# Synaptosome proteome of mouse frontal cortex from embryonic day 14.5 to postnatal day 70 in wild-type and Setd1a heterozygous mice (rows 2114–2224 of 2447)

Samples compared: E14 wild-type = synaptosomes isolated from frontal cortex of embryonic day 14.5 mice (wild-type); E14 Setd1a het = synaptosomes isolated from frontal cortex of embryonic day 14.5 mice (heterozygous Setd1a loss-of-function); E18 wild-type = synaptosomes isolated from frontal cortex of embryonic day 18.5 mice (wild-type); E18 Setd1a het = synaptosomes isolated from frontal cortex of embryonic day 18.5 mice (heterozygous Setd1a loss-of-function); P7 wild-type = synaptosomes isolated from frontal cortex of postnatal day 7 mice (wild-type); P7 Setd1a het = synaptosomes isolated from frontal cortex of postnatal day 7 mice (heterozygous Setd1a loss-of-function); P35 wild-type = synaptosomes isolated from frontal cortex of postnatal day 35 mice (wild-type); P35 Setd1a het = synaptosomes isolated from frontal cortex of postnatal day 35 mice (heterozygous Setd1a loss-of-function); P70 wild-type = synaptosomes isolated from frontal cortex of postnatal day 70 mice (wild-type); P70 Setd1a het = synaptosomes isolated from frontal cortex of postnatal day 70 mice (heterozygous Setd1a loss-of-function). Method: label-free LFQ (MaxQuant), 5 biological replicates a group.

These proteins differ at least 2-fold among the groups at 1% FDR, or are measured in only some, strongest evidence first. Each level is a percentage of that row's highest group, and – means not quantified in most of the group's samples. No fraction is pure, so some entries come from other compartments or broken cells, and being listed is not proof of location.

Symbol,Accession,Name,E14 wild-type,E14 Setd1a het,E18 wild-type,E18 Setd1a het,P7 wild-type,P7 Setd1a het,P35 wild-type,P35 Setd1a het,P70 wild-type,P70 Setd1a het
Mrpl14,Q9D1I6,Large ribosomal subunit protein uL14m,66,100,64,43,55,63,–,–,–,–
Sez6l2,Q4V9Z5,Seizure 6-like protein 2,53,46,100,89,89,99,65,68,69,71
Pmpcb,Q9CXT8,Mitochondrial-processing peptidase subunit beta,100,81,58,52,36,47,39,51,52,42
Ndufb1,P0DN34,NADH dehydrogenase [ubiquinone] 1 beta subcomplex subunit 1,–,–,–,–,43,–,93,95,94,100
Stim2,P83093,Stromal interaction molecule 2,–,–,–,38,–,44,61,87,100,90
Tcea1,P10711,Transcription elongation factor A protein 1,88,73,66,100,35,44,–,–,37,46
Elac2,Q80Y81,Zinc phosphodiesterase ELAC protein 2,77,100,57,69,49,38,–,–,–,–
Ppp6r2,Q8R3Q2,Serine/threonine-protein phosphatase 6 regulatory subunit 2,–,–,43,49,72,60,76,93,83,100
Akr1e2,Q9DCT1,"1,5-anhydro-D-fructose reductase",100,69,67,63,54,53,43,43,46,36
Mtmr7,Q9Z2C9,Phosphatidylinositol-3-phosphate phosphatase MTMR7,41,–,–,35,49,100,64,53,58,90
Sh3bgrl3,Q91VW3,SH3 domain-binding glutamic acid-rich-like protein 3,–,–,36,44,90,100,80,62,47,39
Fdxr,Q61578,"NADPH:adrenodoxin oxidoreductase, mitochondrial",100,97,83,63,42,42,52,51,48,43
Smc1a,Q9CU62,Structural maintenance of chromosomes protein 1A,100,79,57,65,36,28,–,–,–,–
Cnot2,Q8C5L3,CCR4-NOT transcription complex subunit 2,100,80,33,66,26,–,–,–,–,–
Tbc1d10b,Q8BHL3,TBC1 domain family member 10B,61,46,56,53,58,71,89,100,87,97
Gpx1,P11352,Glutathione peroxidase 1,74,55,60,85,50,62,74,99,90,100
Cars1,Q9ER72,"Cysteine--tRNA ligase, cytoplasmic",83,85,75,84,89,100,58,49,65,70
Grn,P28798,Progranulin,50,50,46,44,65,59,100,86,78,66
Phactr4,Q501J7,Phosphatase and actin regulator 4,100,65,–,29,–,–,–,–,–,–
Sar1a,P36536,Small COPII coat GTPase SAR1A,100,99,59,83,59,54,40,35,43,44
Grsf1,Q8C5Q4,G-rich sequence factor 1,72,100,28,33,35,–,–,–,–,–
Impdh1,P50096,Inosine-5'-monophosphate dehydrogenase 1,–,44,64,69,100,80,–,–,–,–
Gmfb,Q9CQI3,Glia maturation factor beta,41,–,60,70,95,100,90,91,86,83
Pcbp4,P57724,Poly(rC)-binding protein 4,61,100,67,64,33,57,–,64,–,–
Rbm25,B2RY56,RNA-binding protein 25,100,84,52,86,36,35,–,–,–,–
Reep1,Q8BGH4,Receptor expression-enhancing protein 1,68,58,96,91,95,100,61,60,47,57
Anapc1,P53995,Anaphase-promoting complex subunit 1,67,100,40,52,42,40,34,30,32,29
Zw10,O54692,Centromere/kinetochore protein zw10 homolog,100,71,48,46,37,35,–,–,–,–
Hapln1,Q9QUP5,Hyaluronan and proteoglycan link protein 1,–,–,–,–,–,–,66,69,100,83
Ppp1r1b,Q60829,Protein phosphatase 1 regulatory subunit 1B,–,–,–,26,–,–,85,100,57,76
Mtco2,P00405,Cytochrome c oxidase subunit 2,51,57,52,36,57,35,100,80,89,75
Ppic,P30412,Peptidyl-prolyl cis-trans isomerase C,83,100,60,58,40,34,–,–,–,–
Srrm1,Q52KI8,Serine/arginine repetitive matrix protein 1,93,100,43,47,–,–,–,–,–,–
Tubgcp3,P58854,Gamma-tubulin complex component 3,89,100,52,52,–,–,–,–,39,58
Stam2,O88811,Signal transducing adapter molecule 2,100,94,70,81,56,48,–,–,–,–
Syngr1,O55100,Synaptogyrin-1,–,–,–,–,–,–,–,19,45,100
Vps25,Q9CQ80,Vacuolar protein-sorting-associated protein 25,38,41,36,43,100,80,41,37,56,40
Pycr1,Q922W5,"Pyrroline-5-carboxylate reductase 1, mitochondrial",100,95,90,59,43,–,–,–,–,–
Ttr,P07309,Transthyretin,30,49,52,100,29,19,–,48,29,56
Pold2,O35654,DNA polymerase delta subunit 2,58,100,43,37,–,–,–,–,–,–
Rps6ka5,Q8C050,Ribosomal protein S6 kinase alpha-5,45,42,100,86,40,32,–,–,–,–
Hadh,Q61425,"Hydroxyacyl-coenzyme A dehydrogenase, mitochondrial",100,70,50,36,38,38,54,62,67,71
Srp19,Q9D7A6,Signal recognition particle 19 kDa protein,98,100,96,91,79,78,–,–,–,43
Syne2,Q6ZWQ0,Nesprin-2,91,100,38,29,–,–,–,–,–,–
Fkbp15,Q6P9Q6,FK506-binding protein 15,98,100,43,66,34,55,60,65,63,67
Arxes2/Arxes1,C0HK80,Adipocyte-related X-chromosome expressed sequence 2,78,100,64,66,73,69,45,43,47,39
Kcnd2,Q9Z0V2,A-type voltage-gated potassium channel KCND2,–,–,–,–,43,39,92,87,79,100
Plch2,A2AP18,"1-phosphatidylinositol 4,5-bisphosphate phosphodiesterase eta-2",–,–,–,–,43,57,85,100,86,88
Cdc42bpa,Q3UU96,Serine/threonine-protein kinase MRCK alpha,–,–,50,51,82,100,54,62,46,49
Myh9,Q8VDD5,Myosin-9,100,91,78,67,59,48,69,62,70,63
Ubxn7,Q6P5G6,UBX domain-containing protein 7,78,100,83,100,40,–,–,–,–,–
Larp4,Q8BWW4,La-related protein 4,97,100,52,66,44,45,–,–,–,–
Necab2,Q91ZP9,N-terminal EF-hand calcium-binding protein 2,–,–,–,–,–,45,70,87,100,89
Zfr,O88532,Zinc finger RNA-binding protein,41,48,49,100,32,29,36,25,–,–
Ampd2,Q9DBT5,AMP deaminase 2,44,43,48,65,51,85,61,73,95,100
Mpi,Q924M7,Mannose-6-phosphate isomerase,54,53,47,52,73,75,89,80,83,100
Cand2,Q6ZQ73,Cullin-associated NEDD8-dissociated protein 2,100,87,45,41,–,–,–,–,–,–
Sumo2/Sumo3,P61957,Small ubiquitin-related modifier 2,77,90,87,100,57,72,–,–,–,37
Rgma,Q6PCX7,Repulsive guidance molecule A,63,55,91,82,68,100,–,–,–,–
Dhrs1,Q99L04,Dehydrogenase/reductase SDR family member 1,82,70,54,44,100,89,69,51,93,92
Adsl,P54822,Adenylosuccinate lyase,93,100,89,66,65,56,47,48,60,57
Ssbp1,Q9CYR0,"Single-stranded DNA-binding protein, mitochondrial",98,90,100,67,50,41,50,42,50,52
Dbt,P53395,"Lipoamide acyltransferase component of branched-chain alpha-keto acid dehydrogenase complex, mitochondrial",85,100,83,69,62,50,97,85,89,83
Iba57,Q8CAK1,"Iron-sulfur cluster assembly factor IBA57, mitochondrial",–,–,51,58,47,–,85,100,82,80
Spats2,Q8K1N4,Spermatogenesis-associated serine-rich protein 2,60,100,37,38,–,36,–,–,–,–
Atrn,Q9WU60,Attractin,50,47,73,69,81,100,87,72,65,66
Magi2,Q9WVQ1,"Membrane-associated guanylate kinase, WW and PDZ domain-containing protein 2",40,–,66,74,66,67,100,96,81,74
Ensa,P60840,Alpha-endosulfine,46,–,–,43,46,68,92,77,95,100
Mrps34,Q9JIK9,Small ribosomal subunit protein mS34,82,100,73,50,58,53,42,53,44,36
Pcm1,Q9R0L6,Pericentriolar material 1 protein,100,85,52,42,28,29,–,–,–,–
Reep2,Q8VCD6,Receptor expression-enhancing protein 2,49,43,55,61,80,99,100,100,88,79
Cnpy3,Q9DAU1,Protein canopy homolog 3,97,100,74,65,54,68,52,60,48,45
Gns,Q8BFR4,N-acetylglucosamine-6-sulfatase,100,92,71,83,66,62,57,–,–,35
Rc3h2,P0C090,Roquin-2,74,83,88,100,68,41,39,–,–,–
Lgmn,O89017,Legumain,37,36,–,–,70,96,93,100,70,73
Camsap1,A2AHC3,Calmodulin-regulated spectrin-associated protein 1,46,40,49,65,67,100,49,42,32,37
Golm2,Q6P2L7,Protein GOLM2,62,75,93,76,100,71,45,49,47,41
Mrps17,Q9CQE3,Small ribosomal subunit protein uS17m,100,98,76,54,56,41,–,–,–,–
Rabep1,O35551,Rab GTPase-binding effector protein 1,53,48,77,100,89,93,62,65,60,60
Fnta,Q61239,Protein farnesyltransferase/geranylgeranyltransferase type-1 subunit alpha,80,97,68,78,100,76,54,49,52,52
Sart1,Q9Z315,U4/U6.U5 tri-snRNP-associated protein 1,85,100,67,56,–,32,–,–,–,–
Rer1,Q9CQU3,Protein RER1,86,100,62,50,50,56,44,53,48,49
Pycr3,Q9DCC4,Pyrroline-5-carboxylate reductase 3,100,81,94,100,53,63,50,57,70,69
Fcgbp,E9Q0B5,Mucin-2,44,42,86,–,100,82,–,–,–,–
Limd2,Q8BGB5,LIM domain-containing protein 2,100,80,57,46,45,41,51,–,54,58
Gdpd1,Q9CRY7,Lysophospholipase D GDPD1,99,100,82,83,63,68,44,59,62,61
Pcdh17,E9PXF0,Protocadherin 17,–,–,100,86,83,71,–,–,–,45
Nit1,Q8VDK1,Deaminated glutathione amidase,51,43,58,53,–,59,67,57,100,73
Itm2c,Q91VK4,Integral membrane protein 2C,52,–,71,–,49,44,95,82,84,100
Cald1,E9QA15,Caldesmon 1,56,100,52,52,32,–,–,–,–,–
Chmp6,P0C0A3,Charged multivesicular body protein 6,91,90,79,73,40,43,67,67,64,100
Adk,P55264,Adenosine kinase,61,57,50,75,69,69,91,100,98,82
Fam131b,Q3TY60,Protein FAM131B,–,–,–,–,54,47,76,100,96,83
Tkfc,Q8VC30,Triokinase/FMN cyclase,100,81,85,76,85,71,54,–,38,–
Arhgap33,Q80YF9,Rho GTPase-activating protein 33,52,44,96,90,80,100,72,59,–,62
Igfbpl1,Q80W15,Insulin-like growth factor-binding protein-like 1,64,100,42,41,–,–,–,–,–,–
Mrpl40,Q9Z2Q5,Large ribosomal subunit protein mL40,100,86,–,–,67,67,59,62,50,43
Mrpl9,Q99N94,Large ribosomal subunit protein bL9m,77,100,73,72,67,62,53,53,49,43
Smad2/Smad3/Smad9,Q62432,Mothers against decapentaplegic homolog 2,100,91,64,66,55,45,–,–,–,–
Ciapin1,Q8WTY4,Anamorsin,100,97,59,99,90,89,53,56,50,50
Cul5,Q9D5V5,Cullin-5,71,77,61,95,59,49,79,73,100,78
Gprin3,Q8BWS5,G protein-regulated inducer of neurite outgrowth 3,–,–,37,47,56,69,89,100,83,69
Ttc9b,Q9D6E4,Tetratricopeptide repeat protein 9B,59,47,63,63,93,100,–,–,–,–
Gak,Q99KY4,Cyclin-G-associated kinase,46,47,52,53,62,64,89,95,86,100
Snrnp70,Q62376,U1 small nuclear ribonucleoprotein 70 kDa,79,100,56,81,46,40,–,53,–,51
Psma1,Q9R1P4,Proteasome subunit alpha type-1,95,78,100,94,79,99,49,44,54,49
Tbrg4,Q91YM4,FAST kinase domain-containing protein 4,87,100,56,43,56,56,55,69,48,48
Habp4,Q9JKS5,Intracellular hyaluronan-binding protein 4,–,–,44,–,86,71,88,94,96,100
Fkbp1b,Q9Z2I2,Peptidyl-prolyl cis-trans isomerase FKBP1B,–,–,–,42,88,100,79,74,62,70
Pdcd5,P56812,Programmed cell death protein 5,91,100,94,84,54,57,49,52,40,43
Psme3,P61290,Proteasome activator complex subunit 3,87,100,85,64,53,36,–,–,–,–